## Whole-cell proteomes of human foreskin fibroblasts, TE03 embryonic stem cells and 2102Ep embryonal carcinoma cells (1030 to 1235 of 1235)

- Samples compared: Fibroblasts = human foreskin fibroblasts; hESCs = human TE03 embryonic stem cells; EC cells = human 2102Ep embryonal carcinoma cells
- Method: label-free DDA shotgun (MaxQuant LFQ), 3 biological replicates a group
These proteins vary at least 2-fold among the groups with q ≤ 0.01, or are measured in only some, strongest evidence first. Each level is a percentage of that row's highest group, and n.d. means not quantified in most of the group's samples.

| Gene | Protein | Fibroblasts | hESCs | EC cells |
| --- | --- | --- | --- | --- |
| SKIC8 | Superkiller complex protein 8 | 74 | 100 | 47 |
| IDI1 | Isopentenyl-diphosphate Delta-isomerase 1 | 100 | 51 | 48 |
| PTPN12 | Tyrosine-protein phosphatase non-receptor type 12 | 46 | 59 | 100 |
| ADSL | Adenylosuccinate lyase | 50 | 100 | 91 |
| VDAC3 | Non-selective voltage-gated ion channel VDAC3 | 100 | 47 | 57 |
| DHRS7 | Dehydrogenase/reductase SDR family member 7 | 100 | 44 | n.d. |
| AK2 | Adenylate kinase 2, mitochondrial | 49 | 55 | 100 |
| PDZD11 | PDZ domain-containing protein 11 | n.d. | 39 | 100 |
| SCCPDH | Saccharopine dehydrogenase-like oxidoreductase | 100 | 42 | n.d. |
| IER3IP1 | Immediate early response 3-interacting protein 1 | 100 | 49 | 48 |
| ALDH2 | Aldehyde dehydrogenase, mitochondrial | 100 | 49 | 61 |
| CXADR | Coxsackievirus and adenovirus receptor | n.d. | 100 | 50 |
| PHF5A | PHD finger-like domain-containing protein 5A | 49 | 100 | 91 |
| NPLOC4 | Nuclear protein localization protein 4 homolog | 50 | 70 | 100 |
| NDUFB7 | NADH dehydrogenase [ubiquinone] 1 beta subcomplex subunit 7 | 100 | 50 | 49 |
| SUMF2 | Inactive C-alpha-formylglycine-generating enzyme 2 | 100 | n.d. | 44 |
| IKBIP | Inhibitor of nuclear factor kappa-B kinase-interacting protein | 100 | n.d. | 48 |
| LRRFIP2 | Leucine-rich repeat flightless-interacting protein 2 | 100 | n.d. | 49 |
| MTPN | Myotrophin | 100 | 50 | 49 |
| CTH | Cystathionine gamma-lyase | n.d. | 51 | 100 |
| DOCK7 | Dedicator of cytokinesis protein 7 | 100 | 49 | n.d. |
| SALL4 | Sal-like protein 4 | n.d. | 100 | 48 |
| VRK1 | Serine/threonine-protein kinase VRK1 | n.d. | 100 | 47 |
| RAD50 | DNA repair protein RAD50 | n.d. | 100 | 43 |
| ISG15 | Ubiquitin-like protein ISG15 | n.d. | 48 | 100 |
| CA2 | Carbonic anhydrase 2 | n.d. | 55 | 100 |
| USP10 | Ubiquitin carboxyl-terminal hydrolase 10 | n.d. | 100 | 58 |
| ESRP1 | Epithelial splicing regulatory protein 1 | n.d. | 46 | 100 |
| IVD | Isovaleryl-CoA dehydrogenase, mitochondrial | 100 | 55 | n.d. |
| PRODH | Proline dehydrogenase 1, mitochondrial | n.d. | 52 | 100 |
| RPRD1A | Regulation of nuclear pre-mRNA domain-containing protein 1A | n.d. | 100 | 56 |
| HMGN3 | High mobility group nucleosome-binding domain-containing protein 3 | n.d. | 54 | 100 |
| SEPTIN6 | Septin-6 | n.d. | 51 | 100 |
| SERPINE2 | Glia-derived nexin | 100 | n.d. | 56 |
| DHTKD1 | 2-oxoadipate dehydrogenase complex component E1 | n.d. | 100 | 56 |
| CHCHD2/CHCHD2P9 | Coiled-coil-helix-coiled-coil-helix domain-containing protein 2 | 54 | n.d. | 100 |
| RRAGA/RRAGB | Ras-related GTP-binding protein A | 100 | n.d. | 58 |
| RFC4 | Replication factor C subunit 4 | n.d. | 100 | 54 |
| FGD4 | FYVE, RhoGEF and PH domain-containing protein 4 | n.d. | 55 | 100 |
| GGCT | Gamma-glutamylcyclotransferase | n.d. | 100 | 60 |
| PTPN1 | Tyrosine-protein phosphatase non-receptor type 1 | n.d. | 60 | 100 |
| ITGA2 | Integrin alpha-2 | 100 | n.d. | 47 |
| UTP20 | Small subunit processome component 20 homolog | n.d. | 60 | 100 |
| RRP9 | U3 small nucleolar RNA-interacting protein 2 | n.d. | 63 | 100 |
| POLD1 | DNA polymerase delta catalytic subunit | n.d. | 100 | 60 |
| GRN | Progranulin | 100 | n.d. | 60 |
| CISD1 | CDGSH iron-sulfur domain-containing protein 1 | n.d. | 100 | 62 |
| TRIM71 | E3 ubiquitin-protein ligase TRIM71 | n.d. | 100 | 67 |
| DCTPP1 | dCTP pyrophosphatase 1 | n.d. | 59 | 100 |
| H1-10 | Histone H1.10 | 64 | 100 | n.d. |
| PPIL1 | Peptidyl-prolyl cis-trans isomerase-like 1 | n.d. | 100 | 52 |
| PIN4 | Peptidyl-prolyl cis-trans isomerase NIMA-interacting 4 | n.d. | 63 | 100 |
| TNKS1BP1 | 182 kDa tankyrase-1-binding protein | 100 | 65 | n.d. |
| SERPINE1 | Plasminogen activator inhibitor 1 | 100 | n.d. | 56 |
| MAN2C1 | Alpha-mannosidase 2C1 | n.d. | 65 | 100 |
| TPD52 | Tumor protein D52 | n.d. | 100 | 65 |
| DNMT1 | DNA (cytosine-5)-methyltransferase 1 | n.d. | 62 | 100 |
| UBE2G1 | Ubiquitin-conjugating enzyme E2 G1 | n.d. | 59 | 100 |
| PSPH | Phosphoserine phosphatase | n.d. | 71 | 100 |
| ZMYND8 | Zinc finger MYND-type containing 8 | n.d. | 100 | 70 |
| YTHDC1 | YTH domain-containing protein 1 | n.d. | 100 | 64 |
| GTF3C1 | General transcription factor 3C polypeptide 1 | n.d. | 100 | 66 |
| LIN28A | Protein lin-28 homolog A | n.d. | 100 | 73 |
| SEC23B | Protein transport protein Sec23B | n.d. | 72 | 100 |
| CPVL | Probable serine carboxypeptidase CPVL | n.d. | 73 | 100 |
| HELLS | Lymphoid-specific helicase | n.d. | 70 | 100 |
| ERAP1 | Endoplasmic reticulum aminopeptidase 1 | 100 | 71 | n.d. |
| RIF1 | Telomere-associated protein RIF1 | n.d. | 100 | 66 |
| YAP1 | Transcriptional coactivator YAP1 | 67 | 100 | n.d. |
| MEX3D/MEX3A/MEX3B/… | RNA-binding protein MEX3D | 100 | 68 | n.d. |
| HCCS | Holocytochrome c-type synthase | n.d. | 71 | 100 |
| SEPTIN10 | Septin-10 | 69 | 100 | n.d. |
| MCMBP | Mini-chromosome maintenance complex-binding protein | n.d. | 100 | 72 |
| CROCC | Rootletin | n.d. | 75 | 100 |
| MSH2 | DNA mismatch repair protein Msh2 | n.d. | 72 | 100 |
| NOL11 | Nucleolar protein 11 | n.d. | 75 | 100 |
| PURA | Transcriptional activator protein Pur-alpha | 100 | n.d. | 79 |
| PYM1 | Partner of Y14 and mago | n.d. | 71 | 100 |
| PODXL | Podocalyxin | n.d. | 100 | 79 |
| UBE2O | (E3-independent) E2 ubiquitin-conjugating enzyme | n.d. | 100 | 77 |
| SNW1 | SNW domain-containing protein 1 | n.d. | 100 | 77 |
| NOLC1 | Nucleolar and coiled-body phosphoprotein 1 | n.d. | 81 | 100 |
| CIAPIN1 | Anamorsin | n.d. | 74 | 100 |
| MDN1 | Midasin | n.d. | 100 | 83 |
| RRP1B | Ribosomal RNA processing protein 1 homolog B | n.d. | 100 | 77 |
| PPIG | Peptidyl-prolyl cis-trans isomerase G | n.d. | 100 | 81 |
| RFC2 | Replication factor C subunit 2 | n.d. | 100 | 79 |
| UBFD1 | Ubiquitin domain-containing protein UBFD1 | n.d. | 79 | 100 |
| CYB5A | Cytochrome b5 | 100 | 78 | n.d. |
| NOP10 | H/ACA ribonucleoprotein complex subunit 3 | n.d. | 81 | 100 |
| L1TD1 | LINE-1 type transposase domain-containing protein 1 | n.d. | 83 | 100 |
| RFC5 | Replication factor C subunit 5 | n.d. | 100 | 82 |
| GLDC | Glycine dehydrogenase (decarboxylating), mitochondrial | n.d. | 81 | 100 |
| DAP3 | Small ribosomal subunit protein mS29 | n.d. | 100 | 84 |
| ZRANB2 | Zinc finger Ran-binding domain-containing protein 2 | n.d. | 84 | 100 |
| NHERF1 | Na(+)/H(+) exchange regulatory cofactor NHE-RF1 | n.d. | 86 | 100 |
| MTA3 | Metastasis-associated protein MTA3 | n.d. | 100 | 88 |
| AAAS | Aladin | n.d. | 100 | 81 |
| LMCD1 | LIM and cysteine-rich domains protein 1 | 81 | 100 | n.d. |
| WDR36 | WD repeat-containing protein 36 | n.d. | 100 | 83 |
| NOC2L | Nucleolar complex protein 2 homolog | n.d. | 88 | 100 |
| PPM1B | Protein phosphatase 1B | n.d. | 100 | 86 |
| CLDN6 | Claudin-6 | n.d. | 100 | 86 |
| CNTNAP1 | Contactin-associated protein 1 | 88 | n.d. | 100 |
| TGM2 | Protein-glutamine gamma-glutamyltransferase 2 | 86 | n.d. | 100 |
| PPID | Peptidyl-prolyl cis-trans isomerase D | n.d. | 100 | 88 |
| EML4 | Echinoderm microtubule-associated protein-like 4 | n.d. | 87 | 100 |
| SLC16A1 | Monocarboxylate transporter 1 | n.d. | 89 | 100 |
| NLRP2 | NACHT, LRR and PYD domains-containing protein 2 | n.d. | 90 | 100 |
| WDHD1 | WD repeat and HMG-box DNA-binding protein 1 | n.d. | 100 | 92 |
| LYAR | Cell growth-regulating nucleolar protein | n.d. | 100 | 89 |
| ECI2 | Enoyl-CoA delta isomerase 2 | 100 | 91 | n.d. |
| ATP5MJ | ATP synthase F(0) complex subunit j, mitochondrial | 90 | 100 | n.d. |
| STX4 | Syntaxin-4 | 100 | n.d. | 91 |
| HAT1 | Histone acetyltransferase type B catalytic subunit | n.d. | 100 | 90 |
| CYP2S1 | Cytochrome P450 2S1 | n.d. | 100 | 91 |
| KIF2C | Kinesin-like protein KIF2C | n.d. | 100 | 91 |
| NCAPD2 | Condensin complex subunit 1 | n.d. | 91 | 100 |
| CEBPZ | CCAAT/enhancer-binding protein zeta | n.d. | 91 | 100 |
| POLDIP3 | Polymerase delta-interacting protein 3 | n.d. | 100 | 91 |
| NACC1 | Nucleus accumbens-associated protein 1 | n.d. | 100 | 93 |
| JUP | Junction plakoglobin | n.d. | 92 | 100 |
| DNMT3B | DNA (cytosine-5)-methyltransferase 3B | n.d. | 100 | 94 |
| DNMT3A | DNA (cytosine-5)-methyltransferase 3A | n.d. | 100 | 94 |
| HMGB3 | High mobility group protein B3 | n.d. | 95 | 100 |
| TRIM26 | Tripartite motif-containing protein 26 | 96 | n.d. | 100 |
| CD2AP | CD2-associated protein | n.d. | 96 | 100 |
| WDR5 | WD repeat-containing protein 5 | n.d. | 97 | 100 |
| EXOSC10 | Exosome complex component 10 | n.d. | 98 | 100 |
| F11R | Junctional adhesion molecule A | n.d. | 100 | 99 |
| BCCIP | BRCA2 and CDKN1A-interacting protein | n.d. | 100 | 99 |
| EPPK1 | Epiplakin | n.d. | 100 | 100 |
| ELOVL1 | Very long chain fatty acid elongase 1 | 100 | n.d. | n.d. |
| TNRC18 | Trinucleotide repeat-containing gene 18 protein | n.d. | 100 | n.d. |
| BCAT2 | Branched-chain-amino-acid aminotransferase, mitochondrial | 100 | n.d. | n.d. |
| MYO1D | Unconventional myosin-Id | 100 | n.d. | n.d. |
| AKR1D1 | Aldo-keto reductase family 1 member D1 | 100 | n.d. | n.d. |
| GIT1 | ARF GTPase-activating protein GIT1 | n.d. | 100 | n.d. |
| MGLL | Monoglyceride lipase | 100 | n.d. | n.d. |
| SOD3 | Extracellular superoxide dismutase [Cu-Zn] | 100 | n.d. | n.d. |
| RAI14 | Ankycorbin | 100 | n.d. | n.d. |
| LXN | Latexin | 100 | n.d. | n.d. |
| PRNP | Major prion protein | 100 | n.d. | n.d. |
| MAGT1 | Dolichyl-diphosphooligosaccharide--protein glycosyltransferase subunit MAGT1 | 100 | n.d. | n.d. |
| CYBRD1 | Plasma membrane ascorbate-dependent reductase CYBRD1 | 100 | n.d. | n.d. |
| PTGFRN | Prostaglandin F2 receptor negative regulator | 100 | n.d. | n.d. |
| BCAM | Basal cell adhesion molecule | n.d. | 100 | n.d. |
| TMOD1 | Tropomodulin-1 | 100 | n.d. | n.d. |
| PGRMC2 | Membrane-associated progesterone receptor component 2 | 100 | n.d. | n.d. |
| LCP1 | Plastin-2 | n.d. | n.d. | 100 |
| CD47 | Leukocyte surface antigen CD47 | 100 | n.d. | n.d. |
| MAPK15 | Mitogen-activated protein kinase 15 | 100 | n.d. | n.d. |
| CCDC80 | Coiled-coil domain-containing protein 80 | 100 | n.d. | n.d. |
| PGM5 | Phosphoglucomutase-like protein 5 | 100 | n.d. | n.d. |
| GLMP | Glycosylated lysosomal membrane protein | 100 | n.d. | n.d. |
| FARP1 | FERM, ARHGEF and pleckstrin domain-containing protein 1 | 100 | n.d. | n.d. |
| PCOLCE | Procollagen C-endopeptidase enhancer 1 | 100 | n.d. | n.d. |
| MRC2 | C-type mannose receptor 2 | 100 | n.d. | n.d. |
| FKBP7 | Peptidyl-prolyl cis-trans isomerase FKBP7 | 100 | n.d. | n.d. |
| DAB2 | Disabled homolog 2 | 100 | n.d. | n.d. |
| HPDL | 4-hydroxyphenylpyruvate dioxygenase-like protein | n.d. | n.d. | 100 |
| CMSS1 | Protein CMSS1 | 100 | n.d. | n.d. |
| SYNC | Syncoilin | 100 | n.d. | n.d. |
| PALM2AKAP2 | PALM2-AKAP2 fusion protein | 100 | n.d. | n.d. |
| TMEM119 | Transmembrane protein 119 | 100 | n.d. | n.d. |
| ITGA5 | Integrin alpha-5 | 100 | n.d. | n.d. |
| AKR1C1 | Aldo-keto reductase family 1 member C1 | 100 | n.d. | n.d. |
| DDR2 | Discoidin domain-containing receptor 2 | 100 | n.d. | n.d. |
| DCN | Decorin | 100 | n.d. | n.d. |
| LMOD1 | Leiomodin-1 | 100 | n.d. | n.d. |
| GPAA1 | GPI-anchor transamidase component GPAA1 | 100 | n.d. | n.d. |
| MBNL1/MBNL2 | Muscleblind-like protein 1 | 100 | n.d. | n.d. |
| SELENOH | Selenoprotein H | n.d. | 100 | n.d. |
| DES | Desmin | 100 | n.d. | n.d. |
| MMP2 | 72 kDa type IV collagenase | 100 | n.d. | n.d. |
| THBS1 | Thrombospondin-1 | 100 | n.d. | n.d. |
| VAT1L | Synaptic vesicle membrane protein VAT-1 homolog-like | n.d. | 100 | n.d. |
| FBN1 | Fibrillin-1 | 100 | n.d. | n.d. |
| CRAT | Carnitine O-acetyltransferase | 100 | n.d. | n.d. |
| IL6ST | Interleukin-6 receptor subunit beta | 100 | n.d. | n.d. |
| MYEF2 | Myelin expression factor 2 | n.d. | 100 | n.d. |
| ZMYM2 | Zinc finger MYM-type protein 2 | n.d. | 100 | n.d. |
| C1R | Complement C1r subcomponent | 100 | n.d. | n.d. |
| PTBP2 | Polypyrimidine tract-binding protein 2 | n.d. | 100 | n.d. |
| GCA | Grancalcin | n.d. | 100 | n.d. |
| CAVIN2 | Caveolae-associated protein 2 | 100 | n.d. | n.d. |
| EGFR | Epidermal growth factor receptor | 100 | n.d. | n.d. |
| RECK | Reversion-inducing cysteine-rich protein with Kazal motifs | 100 | n.d. | n.d. |
| ALDH1L2 | Mitochondrial 10-formyltetrahydrofolate dehydrogenase | 100 | n.d. | n.d. |
| AHNAK2 | Protein AHNAK2 | 100 | n.d. | n.d. |
| ANK3 | Ankyrin-3 | n.d. | 100 | n.d. |
| FBLN1 | Fibulin-1 | 100 | n.d. | n.d. |
| KANK2 | KN motif and ankyrin repeat domain-containing protein 2 | 100 | n.d. | n.d. |
| PCYT2 | Ethanolamine-phosphate cytidylyltransferase | 100 | n.d. | n.d. |
| LMO7 | LIM domain only protein 7 | 100 | n.d. | n.d. |
| DNMT3L | DNA (cytosine-5)-methyltransferase 3-like | n.d. | n.d. | 100 |
| SLFN5 | Schlafen family member 5 | 100 | n.d. | n.d. |
| GSTM3 | Glutathione S-transferase Mu 3 | 100 | n.d. | n.d. |
| PLXNB2 | Plexin-B2 | 100 | n.d. | n.d. |
| RFTN1 | Raftlin | 100 | n.d. | n.d. |
| FNDC3A | Fibronectin type-III domain-containing protein 3A | 100 | n.d. | n.d. |
| CHEK2 | Serine/threonine-protein kinase Chk2 | n.d. | 100 | n.d. |
| UPP1 | Uridine phosphorylase 1 | n.d. | n.d. | 100 |
| ADH1B/ADH1A | All-trans-retinol dehydrogenase [NAD(+)] ADH1B | 100 | n.d. | n.d. |
| TNS1 | Tensin-1 | 100 | n.d. | n.d. |
| CLMP | CXADR-like membrane protein | 100 | n.d. | n.d. |